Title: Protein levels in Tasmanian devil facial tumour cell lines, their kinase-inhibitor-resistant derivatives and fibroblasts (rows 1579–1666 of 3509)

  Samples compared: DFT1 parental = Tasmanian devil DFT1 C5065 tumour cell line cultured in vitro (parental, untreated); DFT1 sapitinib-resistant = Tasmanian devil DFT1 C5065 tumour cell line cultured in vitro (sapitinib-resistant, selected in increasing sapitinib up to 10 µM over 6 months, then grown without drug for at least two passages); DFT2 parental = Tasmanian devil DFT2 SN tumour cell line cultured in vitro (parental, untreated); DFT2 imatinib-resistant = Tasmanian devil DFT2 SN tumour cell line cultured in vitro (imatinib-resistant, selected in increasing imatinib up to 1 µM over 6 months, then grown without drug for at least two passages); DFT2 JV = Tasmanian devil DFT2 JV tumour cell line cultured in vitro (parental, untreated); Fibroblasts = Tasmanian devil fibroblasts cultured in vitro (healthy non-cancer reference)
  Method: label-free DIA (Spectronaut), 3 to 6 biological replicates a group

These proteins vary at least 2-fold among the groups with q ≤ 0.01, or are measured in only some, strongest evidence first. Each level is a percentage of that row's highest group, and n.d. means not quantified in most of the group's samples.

  SORBS3 (Sorbin and SH3 domain containing 3) — DFT1 parental = 31, DFT1 sapitinib-resistant = 44, DFT2 parental = 43, DFT2 imatinib-resistant = 36, DFT2 JV = 34, Fibroblasts = 100
  APBB2 (Amyloid beta precursor protein binding family B member 2) — DFT1 parental = 32, DFT1 sapitinib-resistant = 40, DFT2 parental = 22, DFT2 imatinib-resistant = 28, DFT2 JV = 27, Fibroblasts = 100
  CHMP2A (Charged multivesicular body protein 2A) — DFT1 parental = 54, DFT1 sapitinib-resistant = 53, DFT2 parental = 56, DFT2 imatinib-resistant = 34, DFT2 JV = 49, Fibroblasts = 100
  TSPAN32 (Tetraspanin 32) — DFT1 parental = 25, DFT1 sapitinib-resistant = 18, DFT2 parental = 40, DFT2 imatinib-resistant = 20, DFT2 JV = 33, Fibroblasts = 100
  PRRC2C (BAT2 N-terminal domain-containing protein) — DFT1 parental = 43, DFT1 sapitinib-resistant = 49, DFT2 parental = 67, DFT2 imatinib-resistant = 76, DFT2 JV = 60, Fibroblasts = 100
  MYDGF (Myeloid derived growth factor) — DFT1 parental = 39, DFT1 sapitinib-resistant = 44, DFT2 parental = 77, DFT2 imatinib-resistant = 85, DFT2 JV = 65, Fibroblasts = 100
  SGK3 (Serum/glucocorticoid regulated kinase family member 3) — DFT1 parental = 41, DFT1 sapitinib-resistant = 42, DFT2 parental = 35, DFT2 imatinib-resistant = 35, DFT2 JV = 37, Fibroblasts = 100
  SLC9A3R1 (PDZ domain-containing protein) — DFT1 parental = 99, DFT1 sapitinib-resistant = 100, DFT2 parental = 39, DFT2 imatinib-resistant = 49, DFT2 JV = 35, Fibroblasts = 43
  LMNA (Lamin A/C) — DFT1 parental = 100, DFT1 sapitinib-resistant = 64, DFT2 parental = 41, DFT2 imatinib-resistant = 31, DFT2 JV = 55, Fibroblasts = 56
  PRSS23 (Serine protease 23) — DFT1 parental = 100, DFT1 sapitinib-resistant = 45, DFT2 parental = 15, DFT2 imatinib-resistant = 9, DFT2 JV = 17, Fibroblasts = 26
  ECPAS (Ecm29 proteasome adaptor and scaffold) — DFT1 parental = 46, DFT1 sapitinib-resistant = 48, DFT2 parental = 89, DFT2 imatinib-resistant = 88, DFT2 JV = 87, Fibroblasts = 100
  ATP5F1E (Uncharacterized protein) — DFT1 parental = 98, DFT1 sapitinib-resistant = 100, DFT2 parental = 21, DFT2 imatinib-resistant = 37, DFT2 JV = 51, Fibroblasts = 64
  OTUD6B (ubiquitinyl hydrolase 1) — DFT1 parental = 36, DFT1 sapitinib-resistant = 39, DFT2 parental = 31, DFT2 imatinib-resistant = 36, DFT2 JV = 39, Fibroblasts = 100
  MARS2 (Methionine--tRNA ligase, mitochondrial) — DFT1 parental = 100, DFT1 sapitinib-resistant = 72, DFT2 parental = 40, DFT2 imatinib-resistant = 47, DFT2 JV = 34, Fibroblasts = 51
  ALG5 (dolichyl-phosphate beta-glucosyltransferase) — DFT1 parental = 42, DFT1 sapitinib-resistant = 48, DFT2 parental = 76, DFT2 imatinib-resistant = 81, DFT2 JV = 72, Fibroblasts = 100
  MRPS18B (Small ribosomal subunit protein mS40) — DFT1 parental = 100, DFT1 sapitinib-resistant = 94, DFT2 parental = 56, DFT2 imatinib-resistant = 44, DFT2 JV = 51, Fibroblasts = 35
  PLEKHA1 (Pleckstrin homology domain containing A1) — DFT1 parental = 100, DFT1 sapitinib-resistant = 65, DFT2 parental = 31, DFT2 imatinib-resistant = 41, DFT2 JV = 29, Fibroblasts = 24
  CTNNAL1 (Catenin alpha like 1) — DFT1 parental = 51, DFT1 sapitinib-resistant = 32, DFT2 parental = 75, DFT2 imatinib-resistant = 71, DFT2 JV = 100, Fibroblasts = 31
  BTBD8 (BTB domain containing 8) — DFT1 parental = 83, DFT1 sapitinib-resistant = 100, DFT2 parental = 50, DFT2 imatinib-resistant = 38, DFT2 JV = 38, Fibroblasts = n.d.
  QSOX2 (Sulfhydryl oxidase) — DFT1 parental = 100, DFT1 sapitinib-resistant = 99, DFT2 parental = 41, DFT2 imatinib-resistant = 49, DFT2 JV = 49, Fibroblasts = 79
  LACTB2 (Endoribonuclease LACTB2) — DFT1 parental = 89, DFT1 sapitinib-resistant = 100, DFT2 parental = 51, DFT2 imatinib-resistant = 43, DFT2 JV = 41, Fibroblasts = 45
  GCN1 (GCN1 activator of EIF2AK4) — DFT1 parental = 92, DFT1 sapitinib-resistant = 100, DFT2 parental = 50, DFT2 imatinib-resistant = 53, DFT2 JV = 50, Fibroblasts = 92
  FKBP3 (peptidylprolyl isomerase) — DFT1 parental = 98, DFT1 sapitinib-resistant = 100, DFT2 parental = 55, DFT2 imatinib-resistant = 64, DFT2 JV = 47, Fibroblasts = 60
  ACTA1 (Actin alpha 1, skeletal muscle) — DFT1 parental = 29, DFT1 sapitinib-resistant = 29, DFT2 parental = 25, DFT2 imatinib-resistant = 25, DFT2 JV = 35, Fibroblasts = 100
  CCAR2 (Cell cycle and apoptosis regulator 2) — DFT1 parental = 84, DFT1 sapitinib-resistant = 100, DFT2 parental = 76, DFT2 imatinib-resistant = 74, DFT2 JV = 68, Fibroblasts = 40
  NR2F1 (Nuclear receptor subfamily 2 group F member 1) — DFT1 parental = 47, DFT1 sapitinib-resistant = 44, DFT2 parental = 100, DFT2 imatinib-resistant = 76, DFT2 JV = 66, Fibroblasts = 27
  GLMN (Glomulin, FKBP associated protein) — DFT1 parental = 62, DFT1 sapitinib-resistant = 69, DFT2 parental = 87, DFT2 imatinib-resistant = 100, DFT2 JV = 75, Fibroblasts = 37
  HINT2 (Histidine triad nucleotide binding protein 2) — DFT1 parental = 100, DFT1 sapitinib-resistant = 96, DFT2 parental = 36, DFT2 imatinib-resistant = 28, DFT2 JV = 66, Fibroblasts = 89
  CAMKK2 (Calcium/calmodulin dependent protein kinase kinase 2) — DFT1 parental = 27, DFT1 sapitinib-resistant = 26, DFT2 parental = 50, DFT2 imatinib-resistant = 44, DFT2 JV = 64, Fibroblasts = 100
  GAREM1 (GRB2 associated regulator of MAPK1 subtype 1) — DFT1 parental = 43, DFT1 sapitinib-resistant = 52, DFT2 parental = 97, DFT2 imatinib-resistant = 100, DFT2 JV = 85, Fibroblasts = 19
  LOC100925190 (Phosphoglycerate kinase) — DFT1 parental = 74, DFT1 sapitinib-resistant = 100, DFT2 parental = 58, DFT2 imatinib-resistant = 71, DFT2 JV = 40, Fibroblasts = 43
  RND1 (peptidylprolyl isomerase) — DFT1 parental = 100, DFT1 sapitinib-resistant = 79, DFT2 parental = 41, DFT2 imatinib-resistant = 52, DFT2 JV = 50, Fibroblasts = 72
  PHKA2 (Phosphorylase b kinase regulatory subunit) — DFT1 parental = 38, DFT1 sapitinib-resistant = 38, DFT2 parental = 94, DFT2 imatinib-resistant = 80, DFT2 JV = 76, Fibroblasts = 100
  OCIAD1 (OCIA domain-containing protein 1) — DFT1 parental = 97, DFT1 sapitinib-resistant = 100, DFT2 parental = 48, DFT2 imatinib-resistant = 45, DFT2 JV = 62, Fibroblasts = 43
  POLR3B (DNA-directed RNA polymerase subunit beta) — DFT1 parental = 93, DFT1 sapitinib-resistant = 100, DFT2 parental = 55, DFT2 imatinib-resistant = 56, DFT2 JV = 57, Fibroblasts = 44
  CISD1 (CDGSH iron sulfur domain 1) — DFT1 parental = 100, DFT1 sapitinib-resistant = 94, DFT2 parental = 42, DFT2 imatinib-resistant = 35, DFT2 JV = 47, Fibroblasts = 33
  LOC100925005 (WD repeat domain 87) — DFT1 parental = 52, DFT1 sapitinib-resistant = 100, DFT2 parental = 12, DFT2 imatinib-resistant = 73, DFT2 JV = 51, Fibroblasts = 17
  ARL6IP5 (PRA1 family protein) — DFT1 parental = 77, DFT1 sapitinib-resistant = 100, DFT2 parental = 42, DFT2 imatinib-resistant = 34, DFT2 JV = 58, Fibroblasts = 50
  PAK4 (non-specific serine/threonine protein kinase) — DFT1 parental = 68, DFT1 sapitinib-resistant = 73, DFT2 parental = 99, DFT2 imatinib-resistant = 100, DFT2 JV = 83, Fibroblasts = 39
  COL3A1 (Collagen type III alpha 1 chain) — DFT1 parental = n.d., DFT1 sapitinib-resistant = 10, DFT2 parental = n.d., DFT2 imatinib-resistant = n.d., DFT2 JV = 22, Fibroblasts = 100
  BIN1 (Bridging integrator 1) — DFT1 parental = 42, DFT1 sapitinib-resistant = 51, DFT2 parental = 73, DFT2 imatinib-resistant = 54, DFT2 JV = 53, Fibroblasts = 100
  LOC105749541 (Uncharacterized protein) — DFT1 parental = 36, DFT1 sapitinib-resistant = 32, DFT2 parental = 82, DFT2 imatinib-resistant = 71, DFT2 JV = 89, Fibroblasts = 100
  CCDC50 (Coiled-coil domain containing 50) — DFT1 parental = 57, DFT1 sapitinib-resistant = 52, DFT2 parental = 52, DFT2 imatinib-resistant = 34, DFT2 JV = 68, Fibroblasts = 100
  MTCH2 (Mitochondrial carrier 2) — DFT1 parental = 100, DFT1 sapitinib-resistant = 96, DFT2 parental = 56, DFT2 imatinib-resistant = 44, DFT2 JV = 60, Fibroblasts = 55
  PTPRG (protein-tyrosine-phosphatase) — DFT1 parental = 76, DFT1 sapitinib-resistant = 81, DFT2 parental = 26, DFT2 imatinib-resistant = 26, DFT2 JV = 40, Fibroblasts = 100
  CCT6B (Chaperonin containing TCP1 subunit 6B) — DFT1 parental = 38, DFT1 sapitinib-resistant = 43, DFT2 parental = 30, DFT2 imatinib-resistant = 20, DFT2 JV = 31, Fibroblasts = 100
  AP2S1 (AP-2 complex subunit sigma) — DFT1 parental = 37, DFT1 sapitinib-resistant = 44, DFT2 parental = 58, DFT2 imatinib-resistant = 32, DFT2 JV = 51, Fibroblasts = 100
  HEBP1 (Heme binding protein 1) — DFT1 parental = 28, DFT1 sapitinib-resistant = 24, DFT2 parental = n.d., DFT2 imatinib-resistant = n.d., DFT2 JV = n.d., Fibroblasts = 100
  SH3BGRL (SH3 domain binding glutamate rich protein like) — DFT1 parental = 39, DFT1 sapitinib-resistant = 41, DFT2 parental = 97, DFT2 imatinib-resistant = 53, DFT2 JV = 39, Fibroblasts = 100
  PAG1 (Phosphoprotein membrane anchor with glycosphingolipid microdomains 1) — DFT1 parental = n.d., DFT1 sapitinib-resistant = 19, DFT2 parental = 100, DFT2 imatinib-resistant = 76, DFT2 JV = 68, Fibroblasts = 92
  SHC1 (SHC adaptor protein 1) — DFT1 parental = 39, DFT1 sapitinib-resistant = 38, DFT2 parental = 47, DFT2 imatinib-resistant = 50, DFT2 JV = 50, Fibroblasts = 100
  CLSTN1 (Calsyntenin 1) — DFT1 parental = 100, DFT1 sapitinib-resistant = 93, DFT2 parental = 78, DFT2 imatinib-resistant = 80, DFT2 JV = 61, Fibroblasts = 12
  SLC29A3 (Solute carrier family 29 member 3) — DFT1 parental = 81, DFT1 sapitinib-resistant = 100, DFT2 parental = 40, DFT2 imatinib-resistant = 32, DFT2 JV = 53, Fibroblasts = 64
  FAM162A (Family with sequence similarity 162 member A) — DFT1 parental = 100, DFT1 sapitinib-resistant = 85, DFT2 parental = 39, DFT2 imatinib-resistant = 34, DFT2 JV = 52, Fibroblasts = 56
  OSGEP (N(6)-L-threonylcarbamoyladenine synthase) — DFT1 parental = 45, DFT1 sapitinib-resistant = 52, DFT2 parental = 100, DFT2 imatinib-resistant = 91, DFT2 JV = 80, Fibroblasts = 55
  PECR (Peroxisomal trans-2-enoyl-CoA reductase) — DFT1 parental = 22, DFT1 sapitinib-resistant = 32, DFT2 parental = 34, DFT2 imatinib-resistant = 28, DFT2 JV = 20, Fibroblasts = 100
  ILKAP (PPM-type phosphatase domain-containing protein) — DFT1 parental = 100, DFT1 sapitinib-resistant = 79, DFT2 parental = 39, DFT2 imatinib-resistant = 53, DFT2 JV = 40, Fibroblasts = 34
  RUFY3 (RUN and FYVE domain containing 3) — DFT1 parental = 84, DFT1 sapitinib-resistant = 100, DFT2 parental = 43, DFT2 imatinib-resistant = 38, DFT2 JV = 43, Fibroblasts = 60
  ARHGEF1 (Rho guanine nucleotide exchange factor 1) — DFT1 parental = 48, DFT1 sapitinib-resistant = 46, DFT2 parental = 91, DFT2 imatinib-resistant = 91, DFT2 JV = 75, Fibroblasts = 100
  LOC100929393 (DJ-1/PfpI domain-containing protein) — DFT1 parental = 100, DFT1 sapitinib-resistant = 91, DFT2 parental = 51, DFT2 imatinib-resistant = 39, DFT2 JV = 56, Fibroblasts = 75
  UBE3C (HECT-type E3 ubiquitin transferase) — DFT1 parental = 87, DFT1 sapitinib-resistant = 96, DFT2 parental = 52, DFT2 imatinib-resistant = 46, DFT2 JV = 50, Fibroblasts = 100
  NXF1 (Nuclear RNA export factor 1) — DFT1 parental = 100, DFT1 sapitinib-resistant = 85, DFT2 parental = 58, DFT2 imatinib-resistant = 64, DFT2 JV = 62, Fibroblasts = 39
  TRAM2 (Translocating chain-associated membrane protein) — DFT1 parental = 42, DFT1 sapitinib-resistant = 36, DFT2 parental = 33, DFT2 imatinib-resistant = 28, DFT2 JV = 35, Fibroblasts = 100
  LOC100917562 (C2H2-type domain-containing protein) — DFT1 parental = 22, DFT1 sapitinib-resistant = 29, DFT2 parental = 100, DFT2 imatinib-resistant = 84, DFT2 JV = 95, Fibroblasts = n.d.
  DDB2 (DNA damage-binding protein 2) — DFT1 parental = 97, DFT1 sapitinib-resistant = 100, DFT2 parental = 54, DFT2 imatinib-resistant = 31, DFT2 JV = 55, Fibroblasts = 29
  EEF1D (Eukaryotic translation elongation factor 1 delta) — DFT1 parental = 45, DFT1 sapitinib-resistant = 51, DFT2 parental = 90, DFT2 imatinib-resistant = 100, DFT2 JV = 90, Fibroblasts = 96
  EDF1 (Endothelial differentiation related factor 1) — DFT1 parental = 40, DFT1 sapitinib-resistant = 34, DFT2 parental = 100, DFT2 imatinib-resistant = 86, DFT2 JV = 77, Fibroblasts = 53
  TMEM223 (Transmembrane protein 223) — DFT1 parental = 37, DFT1 sapitinib-resistant = 33, DFT2 parental = 79, DFT2 imatinib-resistant = 74, DFT2 JV = 100, Fibroblasts = 83
  A0A7N4PLM1 (TSC22 domain family member 2) — DFT1 parental = 34, DFT1 sapitinib-resistant = 38, DFT2 parental = 69, DFT2 imatinib-resistant = 61, DFT2 JV = 45, Fibroblasts = 100
  KLHDC4 (Kelch domain containing 4) — DFT1 parental = 41, DFT1 sapitinib-resistant = 54, DFT2 parental = 99, DFT2 imatinib-resistant = 81, DFT2 JV = 79, Fibroblasts = 100
  GRPEL1 (GrpE protein homolog) — DFT1 parental = 100, DFT1 sapitinib-resistant = 94, DFT2 parental = 46, DFT2 imatinib-resistant = 30, DFT2 JV = 52, Fibroblasts = 61
  PFDN6 (Prefoldin subunit 6) — DFT1 parental = 81, DFT1 sapitinib-resistant = 70, DFT2 parental = 42, DFT2 imatinib-resistant = 7, DFT2 JV = 41, Fibroblasts = 100
  BAK1 (BCL2 antagonist/killer 1) — DFT1 parental = 83, DFT1 sapitinib-resistant = 100, DFT2 parental = 33, DFT2 imatinib-resistant = 30, DFT2 JV = 52, Fibroblasts = 89
  MCU (Calcium uniporter protein) — DFT1 parental = 26, DFT1 sapitinib-resistant = 29, DFT2 parental = 25, DFT2 imatinib-resistant = 20, DFT2 JV = 62, Fibroblasts = 100
  KPNA4 (Importin subunit alpha) — DFT1 parental = 42, DFT1 sapitinib-resistant = 51, DFT2 parental = 54, DFT2 imatinib-resistant = 62, DFT2 JV = 52, Fibroblasts = 100
  C10orf88 (Chromosome 10 open reading frame 88) — DFT1 parental = 90, DFT1 sapitinib-resistant = 100, DFT2 parental = 45, DFT2 imatinib-resistant = 91, DFT2 JV = 40, Fibroblasts = 44
  NAPA (NSF attachment protein alpha) — DFT1 parental = 81, DFT1 sapitinib-resistant = 75, DFT2 parental = 100, DFT2 imatinib-resistant = 80, DFT2 JV = 82, Fibroblasts = 40
  ALDH1L2 (10-formyltetrahydrofolate dehydrogenase) — DFT1 parental = 77, DFT1 sapitinib-resistant = 56, DFT2 parental = 14, DFT2 imatinib-resistant = 31, DFT2 JV = 30, Fibroblasts = 100
  TIMM13 (Tim10-like domain-containing protein) — DFT1 parental = 91, DFT1 sapitinib-resistant = 100, DFT2 parental = 28, DFT2 imatinib-resistant = 16, DFT2 JV = 29, Fibroblasts = 35
  TPX2 (TPX2 microtubule nucleation factor) — DFT1 parental = 42, DFT1 sapitinib-resistant = 28, DFT2 parental = 63, DFT2 imatinib-resistant = 100, DFT2 JV = 57, Fibroblasts = 56
  TGFBR2 (TGF-beta receptor type-2) — DFT1 parental = 27, DFT1 sapitinib-resistant = 28, DFT2 parental = 55, DFT2 imatinib-resistant = 100, DFT2 JV = 66, Fibroblasts = 22
  LEMD3 (LEM domain containing 3) — DFT1 parental = 100, DFT1 sapitinib-resistant = 87, DFT2 parental = 40, DFT2 imatinib-resistant = 44, DFT2 JV = 49, Fibroblasts = 78
  CEMIP2 (Cell migration inducing hyaluronidase 2) — DFT1 parental = 39, DFT1 sapitinib-resistant = 30, DFT2 parental = 48, DFT2 imatinib-resistant = 42, DFT2 JV = 50, Fibroblasts = 100
  DSTN (Destrin, actin depolymerizing factor) — DFT1 parental = 38, DFT1 sapitinib-resistant = 39, DFT2 parental = 53, DFT2 imatinib-resistant = 52, DFT2 JV = 46, Fibroblasts = 100
  CLIC2 (Chloride intracellular channel protein) — DFT1 parental = 20, DFT1 sapitinib-resistant = 18, DFT2 parental = 11, DFT2 imatinib-resistant = n.d., DFT2 JV = 16, Fibroblasts = 100
  GDE1 (Glycerophosphodiester phosphodiesterase 1) — DFT1 parental = 53, DFT1 sapitinib-resistant = 58, DFT2 parental = 32, DFT2 imatinib-resistant = 30, DFT2 JV = 40, Fibroblasts = 100
  GPR155 (G protein-coupled receptor 155) — DFT1 parental = 67, DFT1 sapitinib-resistant = 100, DFT2 parental = 25, DFT2 imatinib-resistant = 33, DFT2 JV = 30, Fibroblasts = n.d.
  STAT6 (Signal transducer and activator of transcription) — DFT1 parental = 66, DFT1 sapitinib-resistant = 83, DFT2 parental = 60, DFT2 imatinib-resistant = 32, DFT2 JV = 100, Fibroblasts = 62